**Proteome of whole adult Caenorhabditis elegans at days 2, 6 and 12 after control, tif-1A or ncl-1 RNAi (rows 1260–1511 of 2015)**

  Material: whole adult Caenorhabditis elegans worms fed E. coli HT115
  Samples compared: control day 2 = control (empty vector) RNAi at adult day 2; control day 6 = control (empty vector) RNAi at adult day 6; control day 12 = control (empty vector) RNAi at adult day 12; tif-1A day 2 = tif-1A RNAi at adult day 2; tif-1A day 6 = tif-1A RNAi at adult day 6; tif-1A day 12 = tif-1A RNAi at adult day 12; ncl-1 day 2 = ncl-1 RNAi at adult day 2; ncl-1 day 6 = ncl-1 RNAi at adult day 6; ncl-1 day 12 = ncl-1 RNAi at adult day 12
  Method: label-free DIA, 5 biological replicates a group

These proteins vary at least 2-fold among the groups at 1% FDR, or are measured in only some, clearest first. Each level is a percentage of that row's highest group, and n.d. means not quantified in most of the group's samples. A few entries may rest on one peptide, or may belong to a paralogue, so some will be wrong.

symbol,accession,protein_name,control day 2,control day 6,control day 12,tif-1A day 2,tif-1A day 6,tif-1A day 12,ncl-1 day 2,ncl-1 day 6,ncl-1 day 12
mrpl-45,Q95Y71,Large ribosomal subunit protein mL45,74,62,48,73,55,48,100,86,70
kle-2,P34341,Condensin-2 complex subunit kle-2,51,35,88,83,66,93,56,42,100
jmjc-1,O01658,Bifunctional lysine-specific demethylase and histidyl-hydroxylase NO66,27,25,37,37,43,71,62,55,100
hcp-6,Q95Y84,Condensin-2 complex subunit hcp-6,49,34,96,52,53,65,65,60,100
C27B7.5,Q18244,CCHC-type domain-containing protein,96,58,48,100,63,49,89,64,58
abt-4,Q9TXV8,ABC Transporter family,60,51,49,61,100,89,48,46,43
nlp-8,Q93409,Neuropeptide-like protein nlp-8,52,56,81,80,89,100,41,47,63
CELE_Y48G1A.4,Q9N3Q9,Nucleolar protein 14,19,8,6,10,7,100,20,16,15
CELE_F54C9.9,Q20760,Protein KRI1 homolog,63,45,52,54,57,57,100,81,97
ttr-41,Q86NH9,TransThyretin-Related family domain,40,43,87,32,35,70,37,56,100
sdpn-1,Q09989,SynDaPiN (Synaptic dynamin binding protein) homolog,35,53,100,37,50,76,33,45,69
itr-1,Q9Y0A1,"Inositol 1,4,5-trisphosphate receptor itr-1",70,100,81,58,85,95,49,72,55
C46E1.3,Q7YTQ6,IRG-type G domain-containing protein,32,82,100,51,55,97,n.d.,48,67
C52B11.5,Q18773,NF-kappa-B inhibitor-interacting Ras-like protein 1,100,75,22,73,90,57,56,54,n.d.
hpo-34,K8FDY0,ZM domain-containing protein,95,67,66,100,78,63,70,55,46
srx-118,O18106,"Serpentine Receptor, class X",12,68,9,45,63,100,40,48,8
spp-5,Q86FL8,SaPosin-like Protein family,70,88,50,45,69,100,46,59,41
cyk-4,Q9XUS9,CYtoKinesis defect,39,44,100,41,58,90,43,56,84
C33A12.4,Q18358,TFIP11,20,50,35,21,22,52,23,42,100
CELE_F35E12.10,O02362,CUB-like domain-containing protein,53,56,57,41,59,100,49,57,76
ttr-44,E3W741,TransThyretin-Related family domain,35,58,100,30,43,71,50,62,60
acp-2,Q19461,ACid Phosphatase family,48,50,78,61,63,100,60,50,74
rplp-0,Q93572,Large ribosomal subunit protein uL10,100,73,50,75,49,36,91,76,50
CELE_E02D9.1,Q8MXD9,K Homology domain-containing protein,81,50,84,84,74,75,100,54,93
CELE_Y54G11A.7,Q9XW01,Tetratricopeptide repeat protein 38,67,92,50,76,100,62,64,75,43
cyp-33c9,O16482,CYtochrome P450 family,69,100,46,67,93,61,47,73,40
CELE_Y55F3BR.6,Q9N350,SHSP domain-containing protein,47,64,93,43,59,67,39,58,100
nmy-1,Q20641,Non-muscle MYosin,50,61,82,70,79,100,47,52,70
C05C10.3,Q09450,"Probable succinyl-CoA:3-ketoacid coenzyme A transferase, mitochondrial",75,100,59,56,63,47,63,65,51
C23G10.7,Q45EK7,Probable tRNA (uracil-O(2)-)-methyltransferase,82,69,61,81,77,48,100,84,81
ttll-5,E9P886,Tubulin polyglutamylase ttll-5,67,54,59,66,54,43,100,79,67
ZK353.9,Q95ZI6,PITH domain-containing protein ZK353.9,48,71,76,60,80,100,49,61,71
mbd-2,G5ECR1,Methyl-CpG BinDing protein,47,31,98,43,56,78,88,43,100
ZK1307.1,Q09359,Uncharacterized protein ZK1307.1,94,100,73,92,93,81,79,58,45
rplp-1,P91913,Large ribosomal subunit protein P1,100,66,60,91,63,50,100,78,63
CELE_R08F11.1,O01893,Non-lysosomal glucosylceramidase,82,100,89,60,92,83,48,70,88
eef-1B.1,P34460,Probable elongation factor 1-beta/1-delta 1,100,81,67,64,49,42,97,90,65
CELE_T05C3.6,H2KZ05,PLD phosphodiesterase domain-containing protein,83,29,58,71,30,32,100,38,43
CELE_K01D12.15,G5EF90,DNA-binding protein,57,100,58,95,21,15,77,94,80
nit-1,Q23384,NITrilase,51,100,64,51,73,61,52,65,42
pamn-1,P83388,Probable peptidyl-glycine alpha-amidating monooxygenase pamn-1,49,79,100,43,60,58,50,71,95
asd-1,G5EEW7,RNA-binding protein ASD-1,39,37,100,48,46,41,43,39,86
icd-2,V6CKR1,Inhibitor of Cell Death,100,57,31,89,66,54,99,71,42
C10C5.3,Q17898,Aminoacylase-1,76,94,71,86,100,91,50,39,34
CELE_T22B3.3,Q22660,Major sperm protein,58,n.d.,n.d.,100,18,11,64,n.d.,n.d.
pkc-2,P90980,Protein kinase C-like 2,80,80,68,73,100,83,49,61,53
CELE_F38E9.1,Q20177,PLCXc domain-containing protein,53,67,100,55,57,98,48,59,93
rpl-38,O17570,Large ribosomal subunit protein eL38,100,77,52,73,44,17,95,73,51
hil-5,O01833,Histone H1.5,100,56,57,87,64,48,93,57,61
CELE_F41E6.5,B1GRK5,FMN hydroxy acid dehydrogenase domain-containing protein,39,47,60,100,87,80,59,65,54
CELE_ZK829.7,Q23624,Enoyl reductase (ER) domain-containing protein,46,100,97,50,95,87,38,88,89
rsp-6,Q18409,"Probable splicing factor, arginine/serine-rich 6",79,49,76,81,78,84,100,54,81
ZK1073.1,O02485,Uncharacterized protein ZK1073.1,59,47,88,69,75,100,55,49,89
mtq-2,O16582,MethylTransferase modifying glutamine (Q),49,60,58,67,77,100,47,56,63
CELE_Y46D2A.2,Q9N4X1,CUB_2 domain-containing protein,48,53,100,45,46,62,43,51,84
CELE_Y17G9A.4,Q9N484,Peptidase_M15_4 domain-containing protein,54,40,n.d.,n.d.,44,23,100,46,26
cyn-16,Q9XXI7,CYclophyliN,100,33,60,92,67,76,98,23,31
CELE_F15E6.6,O61198,Xanthine dehydrogenase,93,87,45,54,100,57,53,66,39
CELE_T10H10.2,P91442,Sulfhydryl oxidase,38,47,36,100,83,65,37,49,55
ham-3,Q09646,SWI/SNF chromatin-remodeling accessory subunit 1,58,44,99,71,66,76,83,51,100
ncx-1,G5EF08,Na/Ca eXchangers,74,53,49,100,60,42,60,38,32
stdh-1,Q17703,Putative steroid dehydrogenase 1,52,100,87,52,76,78,45,82,78
xpc-1,Q9N4C3,XPC (Xeroderma Pigmentosum group C) DNA repair gene homolog,57,100,71,57,51,69,44,82,76
CELE_F31E8.4,Q19936,Copper transport protein,34,67,95,n.d.,35,60,40,57,100
ttr-54,Q22499,TransThyretin-Related family domain,19,21,48,17,29,55,17,100,37
cul-6,Q21346,Cullin-6,61,78,42,71,100,54,27,60,38
CELE_F36A2.3,G5EDM5,Malate dehydrogenase,100,36,n.d.,77,29,30,38,29,n.d.
cdl-1,Q09599,Histone RNA hairpin-binding protein,40,42,93,50,54,69,57,52,100
CELE_W02D7.4,O17525,aralkylamine N-acetyltransferase,47,94,86,30,42,57,52,100,79
usp-50,G5EBW2,Ubiquitin Specific Protease,34,40,58,62,86,100,40,50,66
CELE_F40F8.5,H2L2A1,Expressed conserved protein,47,59,100,43,47,82,45,49,68
CELE_T21B6.3,Q22631,Apple domain-containing protein,47,49,83,65,66,100,45,46,65
ZK1320.2,Q09364,Uncharacterized protein ZK1320.2,55,48,36,20,45,100,37,48,41
drd-10,Q18400,Dietary restriction down regulated,42,82,22,17,41,21,28,100,23
idh-1,H9G2T4,Isocitrate dehydrogenase,100,69,43,90,68,37,88,64,30
CELE_Y105E8A.25,A0A0K3AQN0,DH domain-containing protein,87,54,50,99,100,71,73,63,46
C17H12.4,O45083,Carboxylesterase type B domain-containing protein,10,40,100,13,20,58,18,29,74
ctl-2,Q27487,Peroxisomal catalase 1,93,100,79,43,70,74,68,86,69
cpr-5,P43509,Cathepsin B-like cysteine proteinase 5,87,100,58,43,45,25,63,56,53
oac-10,A4V4W2,O-ACyltransferase homolog,41,63,60,42,62,100,29,36,36
CELE_F42F12.4,Q20340,"1,2-dihydroxy-3-keto-5-methylthiopentene dioxygenase",92,100,60,71,82,52,72,87,47
ger-1,G5EER4,GDP-L-fucose synthase,100,89,54,81,85,52,79,70,46
erl-1,A3QMC6,Erlin,45,54,65,53,64,100,45,49,69
mct-4,H2L0E5,MonoCarboxylate Transporter family,100,69,54,77,81,52,81,73,48
CELE_F54C9.3,Q20753,Ovule protein,79,100,65,47,70,79,57,86,49
CELE_R13A5.9,Q95Y88,Major facilitator superfamily associated domain-containing protein,39,48,66,72,74,100,51,43,70
mig-6,O76840,Papilin,38,45,80,49,59,100,39,44,63
ipla-1,G5EEM9,Intracellular phospholipase A1,81,89,62,76,100,78,66,81,48
C15F1.1,Q9N5X8,Uncharacterized protein,79,71,47,100,77,36,68,74,47
CELE_F41E6.12,O16465,DUF19 domain-containing protein,66,61,50,48,45,44,100,96,70
npp-14,Q17602,Nuclear pore complex protein 14,42,62,61,43,63,100,31,38,37
fipr-21,Q20277,FIP (Fungus-Induced Protein) Related,96,79,57,71,53,36,100,74,86
glh-2,Q966L9,ATP-dependent RNA helicase glh-2,100,89,55,83,63,58,88,85,47
pck-1,O44906,Phosphoenolypyruvate CarboxyKinase,45,91,82,70,100,75,46,77,72
CELE_Y38C1AA.7,Q9N431,DUF7087 domain-containing protein,50,n.d.,n.d.,100,16,15,54,n.d.,n.d.
CELE_F54F7.3,Q20790,DUF19 domain-containing protein,31,62,81,40,29,100,36,68,73
rsp-2,Q23120,"Probable splicing factor, arginine/serine-rich 2",68,46,79,69,59,68,100,48,81
aly-1,Q17561,Ref/ALY RNA export adaptor family,42,33,74,63,54,63,100,33,81
CELE_H28G03.1,H2L0D0,RRM domain-containing protein,100,67,68,74,58,43,88,73,57
ppm-2,P49596,Probable protein phosphatase 2C T23F11.1,51,49,100,40,50,45,37,41,45
sta-1,Q9NAD6,Signal transducer and activator of transcription 1,71,69,53,90,100,81,52,54,47
sqt-1,P12114,Cuticle collagen sqt-1,83,66,15,100,54,64,92,73,14
rps-30,Q18231,"Ribosomal Protein, Small subunit",100,71,49,62,41,24,90,78,50
ugt-25,P91039,UDP-glucuronosyltransferase,32,83,67,44,100,76,33,68,73
sel-13,Q22139,Suppressor/Enhancer of Lin-12,83,52,77,100,84,92,97,45,74
C39E9.8,B3GWC9,DUF19 domain-containing protein,48,80,89,47,80,82,35,62,100
acox-1.2,O62137,Acyl-coenzyme A oxidase acox-1.2,80,100,41,77,70,32,45,95,45
lid-1,O02218,Abhydrolase domain-containing protein lid-1,37,70,100,36,41,52,43,56,75
gst-13,Q22814,Glutathione S-Transferase,81,100,73,40,56,26,39,60,54
pqn-24,O01876,Prion-like-(Q/N-rich)-domain-bearing protein,46,52,76,44,70,100,33,44,62
CELE_F32A5.8,Q95QH4,"DeHydrogenases, Short chain",90,69,49,95,100,64,60,53,38
CELE_F23B12.4,A8WHS3,ShKT domain-containing protein,87,81,39,100,57,39,79,56,58
CELE_F09B9.4,G5EE90,Uncharacterized protein,62,35,89,79,51,100,91,55,56
CELE_K04A8.1,Q94259,Methyltransf_11 domain-containing protein,74,100,61,61,79,52,56,69,42
C04C11.1,Q17625,SCP domain-containing protein,45,59,94,30,53,100,45,59,80
CELE_K01F9.2,Q7YTL1,Uncharacterized protein,29,67,62,38,46,100,27,42,31
epg-2,Q95XR4,Ectopic P granules protein 2,45,n.d.,36,86,30,19,100,20,44
CELE_R08E3.1,Q21850,EGF-like domain-containing protein,49,78,87,61,77,100,51,46,65
asp-12,O01531,ASpartyl Protease,93,18,14,27,32,22,100,42,12
CELE_Y111B2A.2,Q9BHL9,Mitochondrial cytochrome c oxidase subunit VIc/VIIs domain-containing protein,53,68,100,44,50,78,46,56,83
CELE_W06E11.1,Q23206,RNB domain-containing protein,50,21,22,78,85,42,100,94,91
aqp-7,Q21473,AQuaPorin or aquaglyceroporin related,68,36,38,100,70,63,57,38,34
pisy-1,Q9U2G1,PhosphatidylInositol SYnthase,39,60,53,40,62,100,38,58,57
oma-2,Q23359,CCCH-type zinc finger protein oma-2,83,100,60,74,57,35,47,84,32
F25B5.3,Q09315,Putative cytosolic 5'-nucleotidase 3,100,44,20,82,52,28,61,48,n.d.
egg-4/egg-5,O01767,Inactive protein-tyrosine phosphatase egg-4,48,68,100,45,43,36,42,61,48
ugt-61,O16276,UDP-glucuronosyltransferase,43,100,52,36,47,40,34,42,45
tba-7,O18154,"TuBulin, Alpha",58,74,86,72,84,100,38,53,50
CELE_T09A5.15,Q7YTK7,Small integral membrane protein 26,91,81,60,91,72,49,100,74,57
C41A3.1,Q18559,Fatty acid synthase,82,100,97,69,95,91,13,91,94
CELE_F20D12.2,Q19643,PCI domain-containing protein,60,42,76,83,89,100,82,57,71
cnp-2,Q9U2D6,Calcineurin-interacting protein 2,68,45,56,100,72,91,53,44,45
mrpl-4,O17005,"Mitochondrial Ribosomal Protein, Large",47,66,71,47,78,100,41,43,47
pole-1,O62218,DNA polymerase,92,74,74,49,43,55,85,74,100
C31H5.6,B3WFZ3,BAAT/acyl-CoA thioester hydrolase protein,82,79,54,81,100,65,61,66,40
CELE_Y37D8A.3,Q9XWV1,Abnormal cell migration protein 18-like fibronectin type I domain-containing protein,61,54,39,79,100,99,68,81,64
rpl-31,Q9U332,Large ribosomal subunit protein eL31,100,67,43,69,47,37,82,68,50
mrps-24,Q688C0,Small ribosomal subunit protein uS3m,79,55,49,84,73,75,100,68,68
skr-8,G5ECY4,Skp1-related protein,47,40,42,63,46,32,100,44,36
F09G8.7,P34392,Uncharacterized protein F09G8.7,56,80,98,47,52,82,53,82,100
gsto-1,P34345,Glutathione transferase omega-1,88,87,45,93,100,56,49,55,38
CELE_T03F1.11,P91423,EF-hand domain-containing protein,68,70,85,100,75,77,64,51,48
mek-1,Q21307,Dual specificity mitogen-activated protein kinase kinase mek-1,85,85,100,78,84,98,65,49,62
sec-61,O18239,Yeast SEC homolog,100,71,37,57,51,45,88,63,46
fat-3,Q23221,Delta(6)-fatty-acid desaturase fat-3,97,35,n.d.,100,50,43,80,39,n.d.
CELE_ZC376.3,G5EDJ7,Carboxylesterase type B domain-containing protein,48,51,100,30,39,75,44,53,69
rad-50,O44199,DNA repair protein rad-50,56,100,72,45,61,76,49,62,50
lys-8,Q09975,LYSozyme,78,100,57,45,55,44,45,80,44
CELE_F25H9.7,E1B6U7,Succinate dehydrogenase assembly factor 3,100,60,63,88,63,50,88,70,32
Y97E10AR.6,Q965R9,BSD domain-containing protein,38,71,100,31,35,57,33,65,82
rsp-4,Q09511,"Probable splicing factor, arginine/serine-rich 4",77,48,83,91,84,91,96,58,100
CELE_ZK899.2,Q23660,Acyltransferase 3 domain-containing protein,65,100,92,45,67,80,60,73,57
rps-23,Q19877,Small ribosomal subunit protein uS12,100,67,50,71,46,30,88,71,49
F13H10.3,Q19425,Sodium-coupled neutral amino acid transporter 9 homolog,54,93,100,43,66,69,59,77,75
CELE_R02F2.9,Q95QC2,Large ribosomal subunit protein mL62,77,45,35,68,55,55,100,60,43
bas-1,H2KYG4,Biogenic Amine Synthesis related,81,100,52,65,85,48,63,82,36
clec-88,Q86NG3,C-type lectin domain-containing protein 88,100,70,76,70,47,40,99,85,63
C17F4.7,Q9BKP8,MD-2-related lipid-recognition domain-containing protein,57,100,61,34,49,65,43,50,34
CELE_Y69A2AR.21,Q95XJ1,Coiled-coil domain-containing protein 12,58,100,95,46,31,38,48,88,94
gpcp-2,Q10003,Putative glycerophosphocholine phosphodiesterase GPCPD1 homolog 2,100,71,49,89,69,61,93,80,46
asp-14,Q94271,ASpartyl Protease,100,59,40,43,44,29,32,42,17
CELE_K09E9.3,Q93879,Uncharacterized protein,n.d.,n.d.,85,28,30,47,n.d.,53,100
CELE_Y71H2B.4,Q9N4F0,Lipoprotein,48,57,100,44,70,74,36,79,94
CELE_F56C9.6,A8WFF4,LsmAD domain-containing protein,100,64,42,98,89,61,94,80,54
CELE_M60.4,Q7Z2A6,MARVEL domain-containing protein,50,60,87,36,56,66,45,66,100
CELE_Y39F10B.1,B2FD95,FIP-RBD domain-containing protein,47,87,95,67,83,100,43,89,61
CELE_Y55F3AR.1,Q9N356,Cytochrome OXidase assembly protein,89,73,45,94,78,64,100,75,51
clec-85,Q95XX2,C-type LECtin,51,100,n.d.,48,69,36,26,39,n.d.
gpcp-1,Q21407,Putative glycerophosphocholine phosphodiesterase GPCPD1 homolog 1,35,46,51,41,100,63,30,35,41
chaf-2,Q95XL8,CHromatin Assembly Factor,37,43,100,38,34,41,34,47,87
efhd-1,Q9U2A6,EF HanD calcium binding protein,38,64,97,43,56,72,39,62,100
pmp-5,H2L034,Peroxisomal Membrane Protein related,100,78,66,86,60,43,69,76,56
ora-1,O45098,Onchocerca Related Antigen family,21,44,65,24,67,100,13,35,56
C45G9.2,Q09504,Uncharacterized tRNA-dihydrouridine synthase-like protein C45G9.2,50,61,60,74,86,84,84,99,100
C16C10.2,Q09462,Probable U3 small nucleolar RNA-associated protein 11,75,40,28,43,27,n.d.,100,78,62
cyb-3,Q10654,G2/mitotic-specific cyclin-B3,40,50,100,51,43,74,50,42,78
CELE_F54F7.9,A3FPK6,DUF19 domain-containing protein,n.d.,42,95,n.d.,24,84,n.d.,36,100
pix-1,Q21430,PIX (PAK (P21-activated kinase) Interacting eXchange factor) homolog,29,47,100,30,35,46,36,38,70
CELE_F54D7.2,O44732,EthanolaminePhosphoTransferase 1 homolog,80,100,74,74,100,77,48,82,63
rpl-35A,P49180,Large ribosomal subunit protein eL33,100,76,51,67,42,32,86,81,60
C28G1.5,A8WFJ8,RING-type domain-containing protein,65,66,53,83,100,72,50,51,44
CELE_Y57G7A.1,O76628,Secreted protein,24,36,58,45,55,100,34,38,63
CELE_ZK896.1,O02341,CUB-like domain-containing protein,n.d.,61,n.d.,83,100,65,n.d.,n.d.,38
F56F10.1,P90893,Putative serine protease F56F10.1,92,66,100,60,44,54,67,60,65
pssy-1,Q09643,PhosphatidylSerine SYnthase,64,65,n.d.,88,100,68,65,58,43
nemp-1,Q19293,Nuclear envelope integral membrane protein,63,57,67,63,68,100,62,50,65
CELE_F17E9.4,O61522,TransThyretin-Related family domain,29,36,46,46,43,100,43,35,40
lin-40,O61907,DIOX_N domain-containing protein,48,47,100,64,61,76,100,51,96
cyp-13A5,Q27514,Putative cytochrome P450 CYP13A5,60,35,50,24,40,100,57,28,59
oac-14,Q19239,O-ACyltransferase homolog,n.d.,n.d.,n.d.,24,43,100,n.d.,n.d.,n.d.
CELE_K10C2.12,E9P843,Ubiquitin-like domain-containing protein,35,56,100,51,68,97,39,51,93
vbh-1,Q95XY1,Vasa-and Belle-like Helicase,100,95,56,89,61,50,89,81,62
hda-2,Q09440,Putative histone deacetylase 2,30,41,100,27,27,35,22,48,75
CELE_T11G6.8,Q22412,Pre-mRNA-splicing factor RBM22,92,53,36,100,84,47,98,57,37
pqn-59,O61708,Prion-like (glutamine/asparagine-rich) domain bearing protein pqn-59,100,85,60,87,59,49,89,85,62
nnt-1,Q18031,Nicotinamide Nucleotide Transhydrogenase,n.d.,61,89,33,54,77,48,63,100
C26B2.7,Q18196,"Cytochrome c oxidase assembly protein COX20, mitochondrial",85,74,59,82,58,44,100,83,68
gly-9,Q9U2C4,Probable N-acetylgalactosaminyltransferase 9,100,68,41,57,90,55,65,62,40
tdo-2,Q09474,"Tryptophan 2,3-dioxygenase",83,100,61,60,78,48,61,75,44
mrps-5,Q93425,Small ribosomal subunit protein uS5m,87,63,50,73,56,43,100,78,72
asp-17,Q8MYN5,Aspartic protease 17,33,37,34,22,100,79,19,n.d.,22
CELE_K07A1.9,P90914,Arginyl-tRNA--protein transferase 1,40,100,79,34,45,49,32,45,64
apc-17,Q17883,Anaphase Promoting Complex see also mat,50,100,14,35,43,53,49,64,11
dhs-20,Q20012,"DeHydrogenases, Short chain",55,100,88,51,55,43,48,72,43
ugt-39,H2KZP8,UDP-GlucuronosylTransferase,35,74,49,54,100,55,34,70,75
lact-3,Q21569,Beta-LACTamase domain containing,58,69,79,59,78,100,43,54,44
emb-5,P34703,Suppressor of Ty 6 homolog,55,59,100,52,50,58,62,60,100
tads-1,O02209,Temporal Asymmetry between Division of Sister cells,89,55,69,68,53,44,100,67,73
CELE_Y106G6H.1,Q9U301,Saposin B-type domain-containing protein,100,55,50,57,75,100,72,50,29
ugt-19,Q9TYY5,UDP-GlucuronosylTransferase,60,100,97,41,51,56,40,72,65
cdr-7,G5EBH4,CaDmium Responsive,49,97,100,46,67,38,44,68,87
pgp-8,G5EG03,P-GlycoProtein related,48,62,41,65,100,68,27,38,33
C11H1.9,Q5WRP2,CRAL-TRIO domain-containing protein,92,79,31,100,85,43,96,73,41
CELE_T01E8.8,Q7YWV0,BPTI/Kunitz inhibitor domain-containing protein,42,45,60,50,63,100,38,55,56
hrg-2,G5EGC7,Cadmium-inducible lysosomal protein CDR-5,26,46,96,37,27,30,45,51,100
col-160,Q20921,COLlagen,100,38,n.d.,85,29,n.d.,35,70,n.d.
algn-12,Q23361,"Dol-P-Man:Man(7)GlcNAc(2)-PP-Dol alpha-1,6-mannosyltransferase",35,42,35,22,34,100,20,43,n.d.
ssq-4,Q23062,"Sperm-Specific family, class Q",79,n.d.,n.d.,100,56,49,71,n.d.,n.d.
sir-2.2,Q20480,NAD-dependent protein deacylase sir-2.2,100,73,n.d.,74,83,39,98,86,n.d.
cdc-26,G4RT11,Anaphase-promoting complex subunit CDC26,68,69,100,73,48,28,80,76,94
CELE_Y119D3B.21,Q95Y68,Protein KRI1 homolog,97,66,42,78,73,44,100,100,41
cyp-13A2,Q27518,Putative cytochrome P450 CYP13A2,36,92,n.d.,20,58,82,n.d.,100,n.d.
CELE_F53F4.13,Q20724,Minor capsid protein,61,63,80,57,61,82,42,94,100
dhs-28,Q21481,"DeHydrogenases, Short chain",100,74,46,64,65,53,69,62,38
phf-10,Q2A949,PHd Finger family,29,44,100,20,37,31,42,32,80
CELE_F57C2.5,O62265,Strictosidine synthase conserved region domain-containing protein,99,100,86,48,54,50,71,79,56
CELE_D2045.8,Q18986,BTB domain-containing protein,69,100,55,41,53,36,49,59,30
CELE_F58G11.3,P90898,HTH OST-type domain-containing protein,100,85,47,68,48,43,78,92,56
lact-1,Q20489,Beta-LACTamase domain containing,100,85,79,79,51,37,86,80,59
C02B10.3,O44443,EGF-like domain-containing protein C02B10.3,51,39,66,56,63,100,60,51,62
alh-10,Q18822,ALdehyde deHydrogenase,82,100,55,60,79,65,51,79,49
lgg-1,Q09490,Protein lgg-1,n.d.,n.d.,n.d.,66,75,100,16,n.d.,40
C30F12.2,Q95YE1,ATPase N2B,68,69,59,89,100,85,63,51,41
C17G10.1,Q09973,uS12 prolyl 3-hydroxylase,52,47,55,57,57,62,76,71,100
col-38,Q20754,Cuticle collagen 38,87,37,91,80,56,45,100,53,65
mbf-1,Q9XTV4,MBF (Multiprotein bridging factor) transcriptional coactivator,80,51,25,60,23,33,100,44,43
ttr-18,Q17473,TransThyretin-Related family domain,47,65,90,42,62,84,54,72,100
C27A12.6,O01963,RBR-type E3 ubiquitin transferase,30,41,72,35,39,100,34,39,61
nucl-1,O45181,Nucleolin homolog 1,73,45,39,76,65,64,100,81,92
mbk-2,Q9XTF3,Dual specificity tyrosine-phosphorylation-regulated kinase mbk-2,57,37,79,79,87,81,100,46,72
ech-8,O17761,Enoyl-CoA Hydratase,80,100,63,45,61,45,63,66,57
CELE_Y57G11C.45,C6KRQ3,Neuropeptide-Like Protein,34,60,100,32,37,41,n.d.,52,94
C50F4.6,Q18742,Cold-shock protein,44,49,100,67,48,48,69,63,79
mrps-11,Q23155,"Mitochondrial Ribosomal Protein, Small",86,70,22,83,56,45,100,84,64
grsp-2,C6KRI7,Glycine Rich Secreted Protein,49,84,67,47,69,47,68,91,100
F54F2.7,P34452,Uncharacterized protein F54F2.7,n.d.,n.d.,48,30,47,71,63,32,100
alg-2,O16720,Protein argonaute,50,53,100,69,76,91,78,52,82
tpxl-1,G5EDE7,TPX2 (Targeting Protein for Xenopus Klp2)-Like,54,67,85,50,40,60,53,80,100
rnp-8,O61711,RNP (RRM RNA binding domain) containing,66,100,49,69,65,59,50,89,54
pnk-1,H2KYP7,PaNtothenate Kinase,34,66,100,31,40,72,32,73,84
chd-3,Q22516,Chromodomain-helicase-DNA-binding protein 3 homolog,28,41,100,55,50,78,85,39,84
vars-1,Q23360,Valyl Amino-acyl tRNA Synthetase,65,49,54,67,57,45,100,81,92